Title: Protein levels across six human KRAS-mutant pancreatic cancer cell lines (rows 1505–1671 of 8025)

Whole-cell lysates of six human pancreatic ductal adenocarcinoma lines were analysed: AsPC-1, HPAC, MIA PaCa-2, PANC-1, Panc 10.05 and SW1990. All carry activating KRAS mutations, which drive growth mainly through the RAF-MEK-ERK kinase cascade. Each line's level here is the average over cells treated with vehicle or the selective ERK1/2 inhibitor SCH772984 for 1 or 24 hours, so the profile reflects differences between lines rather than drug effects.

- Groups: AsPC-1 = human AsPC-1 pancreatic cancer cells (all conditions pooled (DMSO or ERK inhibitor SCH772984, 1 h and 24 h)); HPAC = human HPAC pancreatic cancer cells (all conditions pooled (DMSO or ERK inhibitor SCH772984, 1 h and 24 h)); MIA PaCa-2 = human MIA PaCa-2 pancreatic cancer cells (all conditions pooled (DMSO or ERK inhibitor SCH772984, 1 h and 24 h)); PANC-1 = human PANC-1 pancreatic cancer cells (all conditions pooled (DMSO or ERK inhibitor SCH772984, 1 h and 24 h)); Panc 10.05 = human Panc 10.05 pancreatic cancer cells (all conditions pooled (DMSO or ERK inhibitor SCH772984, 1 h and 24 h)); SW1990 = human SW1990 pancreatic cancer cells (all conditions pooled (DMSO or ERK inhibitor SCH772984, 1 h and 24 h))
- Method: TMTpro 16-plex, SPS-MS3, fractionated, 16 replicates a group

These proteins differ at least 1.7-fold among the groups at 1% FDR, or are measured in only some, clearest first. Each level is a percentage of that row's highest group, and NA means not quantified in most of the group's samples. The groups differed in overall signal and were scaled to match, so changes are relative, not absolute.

gene	protein	AsPC-1	HPAC	MIA PaCa-2	PANC-1	Panc 10.05	SW1990
MMAA	Methylmalonic aciduria type A protein, mitochondrial	9	100	14	NA	5	NA
SLC38A1	Sodium-coupled neutral amino acid symporter 1	29	35	5	22	51	100
MRPS17	Small ribosomal subunit protein uS17m	48	29	30	100	26	5
MYO10	Unconventional myosin-X	NA	80	27	100	5	5
XYLB	Xylulose kinase	12	100	14	28	11	5
RIOK1	Serine/threonine-protein kinase RIO1	5	7	100	71	34	77
RBM47	RNA-binding protein 47	52	38	16	NA	100	5
FBXL20	F-box/LRR-repeat protein 20	5	NA	24	NA	NA	100
RNF34	E3 ubiquitin-protein ligase RNF34	22	NA	100	22	NA	5
SP140L	Nuclear body protein SP140-like protein	61	33	NA	NA	5	100
ZFYVE1	Zinc finger FYVE domain-containing protein 1	5	26	65	100	10	29
FBH1	F-box DNA helicase 1	100	5	88	11	52	32
FAM3C	Protein FAM3C	100	43	5	12	47	39
CNKSR1	Connector enhancer of kinase suppressor of ras 1	5	100	NA	NA	19	NA
TSPYL1	Testis-specific Y-encoded-like protein 1	5	54	100	87	21	98
PUS7L	Pseudouridylate synthase PUS7L	47	22	5	NA	61	100
CDCA7L	Cell division cycle-associated 7-like protein	5	43	100	8	41	10
KLC3	Kinesin light chain 3	NA	18	NA	5	100	16
EHD4	EH domain-containing protein 4	27	65	5	53	64	100
TERF1	Telomeric repeat-binding factor 1	NA	NA	NA	100	NA	5
SIKE1	Suppressor of IKBKE 1	57	100	20	11	5	52
ECM1	Extracellular matrix protein 1	NA	10	NA	NA	5	100
MAD2L1BP	MAD2L1-binding protein	46	24	100	41	71	5
LCMT2	tRNA wybutosine-synthesizing protein 4	NA	100	10	20	5	NA
LAGE3	EKC/KEOPS complex subunit LAGE3	31	17	5	100	86	11
NDUFB8	NADH dehydrogenase [ubiquinone] 1 beta subcomplex subunit 8, mitochondrial	80	41	31	100	5	36
TRIAP1	TP53-regulated inhibitor of apoptosis 1	88	26	45	100	NA	5
STN1	CST complex subunit STN1	5	NA	77	100	20	47
MAP2K4	Dual specificity mitogen-activated protein kinase kinase 4	5	61	100	58	60	40
ASB1	Ankyrin repeat and SOCS box protein 1	5	10	5	100	NA	53
CEP41	Centrosomal protein of 41 kDa	33	5	25	74	41	100
DYNC2I2	Cytoplasmic dynein 2 intermediate chain 2	100	5	22	6	20	NA
PUSL1	tRNA pseudouridine synthase-like 1	NA	100	5	5	NA	NA
PIGO	GPI ethanolamine phosphate transferase 3, catalytic subunit	67	100	NA	40	35	5
TOR4A	Torsin-4A	100	57	53	48	64	5
FIG4	Polyphosphoinositide phosphatase	56	16	55	100	5	28
ANK3	Ankyrin-3	29	100	5	NA	35	14
MTHFR	Methylenetetrahydrofolate reductase (NADPH)	5	7	33	58	NA	100
PLAAT3	Phospholipase A and acyltransferase 3	100	77	13	5	8	37
ENPP4	Bis(5'-adenosyl)-triphosphatase ENPP4	5	25	NA	15	100	48
POLR3K	DNA-directed RNA polymerase III subunit RPC10	9	5	10	53	100	61
ADAMTSL4	ADAMTS-like protein 4	100	NA	NA	NA	NA	3
ABITRAM	Protein Abitram	100	NA	5	20	NA	27
UBOX5	RING finger protein 37	50	NA	5	13	NA	100
VHL	von Hippel-Lindau disease tumor suppressor	100	62	5	86	NA	36
PRKAR1B	cAMP-dependent protein kinase type I-beta regulatory subunit	100	5	34	41	NA	7
FGGY	FGGY carbohydrate kinase domain-containing protein	72	39	50	100	5	8
MEA1	Male-enhanced antigen 1	20	30	22	100	27	5
LIMD2	LIM domain-containing protein 2	NA	5	5	6	NA	100
ERF	ETS domain-containing transcription factor ERF	5	33	100	34	20	21
FHIP1B	FHF complex subunit HOOK-interacting protein 1B	95	5	NA	100	100	40
VPS13A	Intermembrane lipid transfer protein VPS13A	5	94	NA	100	6	NA
CKMT1A	Creatine kinase U-type, mitochondrial	100	13	10	5	7	7
DNA2	DNA replication ATP-dependent helicase/nuclease DNA2	5	49	NA	100	18	18
TINAGL1	Tubulointerstitial nephritis antigen-like	NA	100	NA	NA	5	50
CLK2	Dual specificity protein kinase CLK2	5	100	19	9	31	51
MBD3	Methyl-CpG-binding domain protein 3	16	73	100	49	5	56
CHFR	E3 ubiquitin-protein ligase CHFR	5	100	11	78	NA	15
PALM	Paralemmin-1	NA	50	99	35	5	100
MRM2	rRNA methyltransferase 2, mitochondrial	100	39	43	69	65	5
NAV1	Neuron navigator 1	14	5	91	12	NA	100
TGFB2	Transforming growth factor beta-2 proprotein	5	85	NA	100	NA	66
SH3RF1	E3 ubiquitin-protein ligase SH3RF1	14	39	5	13	100	24
MTX3	Metaxin-3	36	100	50	87	5	12
CERS1	Ceramide synthase 1	NA	NA	100	4	NA	NA
DNAJC14	DnaJ homolog subfamily C member 14	5	NA	NA	70	100	19
ARAP3	Arf-GAP with Rho-GAP domain, ANK repeat and PH domain-containing protein 3	NA	5	NA	NA	NA	100
DEPDC5	GATOR1 complex protein DEPDC5	30	100	18	NA	NA	5
NT5C3B	7-methylguanosine phosphate-specific 5'-nucleotidase	5	63	61	78	100	7
BAG2	BAG family molecular chaperone regulator 2	77	26	44	63	5	100
CEP112	Centrosomal protein of 112 kDa	5	NA	38	100	NA	8
TCIRG1	V-type proton ATPase 116 kDa subunit a 3	100	42	NA	30	5	50
DGUOK	Deoxyguanosine kinase, mitochondrial	5	74	17	28	85	100
LAMTOR2	Ragulator complex protein LAMTOR2	44	100	40	26	5	21
HTRA1	Serine protease HTRA1	11	100	24	5	NA	7
ITM2C	Integral membrane protein 2C	6	100	40	21	5	6
PCBP4	Poly(rC)-binding protein 4	23	19	100	47	NA	5
CCDC9B	Coiled-coil domain-containing protein 9B	5	32	24	30	100	47
CAMKK2	Calcium/calmodulin-dependent protein kinase kinase 2	42	5	76	54	100	39
STRIP2	Striatin-interacting protein 2	100	92	NA	5	98	5
USP12	Ubiquitin carboxyl-terminal hydrolase 12	100	NA	5	NA	NA	NA
MAN1A1	Mannosyl-oligosaccharide 1,2-alpha-mannosidase IA	13	5	NA	5	100	5
HMGCS1	Hydroxymethylglutaryl-CoA synthase, cytoplasmic	5	100	9	11	51	7
ARHGAP10	Rho GTPase-activating protein 10	11	20	NA	5	100	42
SLC25A4	ADP/ATP translocase 1	5	24	22	23	100	26
SASS6	Spindle assembly abnormal protein 6 homolog	5	100	20	61	63	25
PEX3	Peroxisomal biogenesis factor 3	57	5	100	7	5	25
SBNO1	Protein strawberry notch homolog 1	81	38	100	46	61	5
DHX32	Putative pre-mRNA-splicing factor ATP-dependent RNA helicase DHX32	14	46	20	100	63	5
ANGEL1	Protein angel homolog 1	NA	47	32	32	100	5
SNX29	Sorting nexin-29	5	NA	NA	NA	NA	100
STEAP1/STEAP1B	STEAP1 protein	100	5	NA	5	NA	37
PGK2	Phosphoglycerate kinase 2	31	19	100	17	5	48
CDH3	Cadherin-3	17	5	12	49	100	7
RANBP1	Ran-specific GTPase-activating protein	12	11	12	5	17	100
NCKIPSD	NCK-interacting protein with SH3 domain	13	100	41	37	5	74
ANXA4	Annexin A4	100	8	5	13	16	14
UAP1L1	UDP-N-acetylhexosamine pyrophosphorylase-like protein 1	5	5	14	100	21	75
SNRPE	Small nuclear ribonucleoprotein E	9	100	7	5	13	28
ZNF768	Zinc finger protein 768	28	5	90	75	100	16
NCOA6	Nuclear receptor coactivator 6	34	5	20	12	100	34
HAUS2	HAUS augmin-like complex subunit 2	5	25	100	25	58	43
MAPK9	Mitogen-activated protein kinase 9	50	28	100	24	26	5
ADGRG1	Adhesion G-protein coupled receptor G1	NA	86	NA	NA	100	5
TACC1	Transforming acidic coiled-coil-containing protein 1	7	52	36	100	5	60
RUBCN	Run domain Beclin-1-interacting and cysteine-rich domain-containing protein	5	NA	100	NA	44	10
MACROD1	ADP-ribose glycohydrolase MACROD1	93	23	100	38	5	9
TRAM2	Translocating chain-associated membrane protein 2	16	NA	NA	100	5	22
CLIC5	Chloride intracellular channel protein 5	100	26	5	35	7	18
BACH1	Transcription regulator protein BACH1	100	10	12	17	5	8
MOB2	MOB kinase activator 2	44	100	5	81	46	NA
BSDC1	BSD domain-containing protein 1	36	33	51	100	5	31
PUS3	tRNA pseudouridine(38/39) synthase	6	5	100	39	NA	8
IRF2	Interferon regulatory factor 2	77	100	5	12	5	96
CEP43	Centrosomal protein 43	44	17	69	100	5	63
ING5	Inhibitor of growth protein 5	30	100	39	12	17	5
PTDSS1	Phosphatidylserine synthase 1	100	21	9	11	54	5
CFAP97	Cilia- and flagella-associated protein 97	7	5	8	8	100	12
DTNBP1	Dysbindin	100	12	35	57	40	5
CTH	Cystathionine gamma-lyase	74	39	85	31	5	100
ATG12	Ubiquitin-like protein ATG12	100	6	5	26	54	9
ATL1	Atlastin-1	NA	NA	NA	12	5	100
LSR	Lipolysis-stimulated lipoprotein receptor	25	100	NA	5	58	27
MAP1A	Microtubule-associated protein 1A	NA	36	19	47	100	5
USP13	Ubiquitin carboxyl-terminal hydrolase 13	9	15	100	41	5	19
TBC1D10A	TBC1 domain family member 10A	25	100	40	5	51	46
KLHDC10	Kelch domain-containing protein 10	11	45	5	24	11	100
COL12A1	Collagen alpha-1(XII) chain	NA	42	NA	5	100	20
GTF3C6	General transcription factor 3C polypeptide 6	5	15	11	100	34	NA
MYSM1	Deubiquitinase MYSM1	5	18	40	100	30	NA
BLTP3B	Bridge-like lipid transfer protein family member 3B	100	5	39	60	38	8
NHSL1	NHS-like protein 1	46	5	26	100	8	61
ELOVL5	Very long chain fatty acid elongase 5	10	5	18	53	14	100
VWA1	von Willebrand factor A domain-containing protein 1	NA	4	NA	100	NA	NA
CDAN1	Codanin-1	5	NA	48	100	21	14
CBX1	Chromobox protein homolog 1	25	84	77	100	39	5
GFOD2	Glucose-fructose oxidoreductase domain-containing protein 2	NA	5	38	100	NA	9
PNKD	Probable thioesterase PNKD	100	17	5	NA	36	7
CAPN5	Calpain-5	100	22	NA	5	NA	9
GMNN	Geminin	96	50	5	100	88	42
UFC1	Ubiquitin-fold modifier-conjugating enzyme 1	38	29	5	79	26	100
TNS2	Tensin-2	58	NA	NA	3	NA	100
GMFG	Glia maturation factor gamma	23	100	NA	NA	5	NA
MT-ND1	NADH-ubiquinone oxidoreductase chain 1	60	26	15	100	15	5
PTPRS	Receptor-type tyrosine-protein phosphatase S	31	NA	22	5	NA	100
S100A2	Protein S100-A2	17	41	100	5	10	52
TSPAN15	Tetraspanin-15	100	16	NA	44	7	5
WRAP73	WD repeat-containing protein WRAP73	NA	100	NA	5	82	48
DCAF11	DDB1- and CUL4-associated factor 11	49	5	42	14	NA	100
STARD10	START domain-containing protein 10	NA	100	5	NA	54	49
GPN3	GPN-loop GTPase 3	5	NA	40	96	100	19
PLEKHA6	Pleckstrin homology domain-containing family A member 6	62	100	6	NA	26	5
FERMT2	Fermitin family homolog 2	28	26	38	31	5	100
CPS1	Carbamoyl-phosphate synthase [ammonia], mitochondrial	NA	5	100	NA	5	NA
MRPL33	Large ribosomal subunit protein bL33m	5	55	12	6	6	100
RSPRY1	RING finger and SPRY domain-containing protein 1	6	5	8	25	100	28
FHIP2A	FHF complex subunit HOOK interacting protein 2A	15	7	5	70	100	11
NSUN5	28S rRNA (cytosine-C(5))-methyltransferase	100	22	16	12	5	17
PLCE1	1-phosphatidylinositol 4,5-bisphosphate phosphodiesterase epsilon-1	6	32	5	100	NA	7
MFSD8	Major facilitator superfamily domain-containing protein 8	5	100	7	NA	NA	NA
CDC20	Cell division cycle protein 20 homolog	5	46	11	100	6	22
LOXL2	Lysyl oxidase homolog 2	13	5	100	64	20	71
METTL2B	tRNA N(3)-cytidine methyltransferase METTL2B	54	80	5	100	76	43
DSTYK	Dual serine/threonine and tyrosine protein kinase	NA	NA	5	NA	NA	100
DCAF5	DDB1- and CUL4-associated factor 5	5	28	14	11	10	100
EPHX2	Bifunctional epoxide hydrolase 2	100	NA	25	5	6	13
ESS2	Splicing factor ESS-2 homolog	7	25	100	6	5	82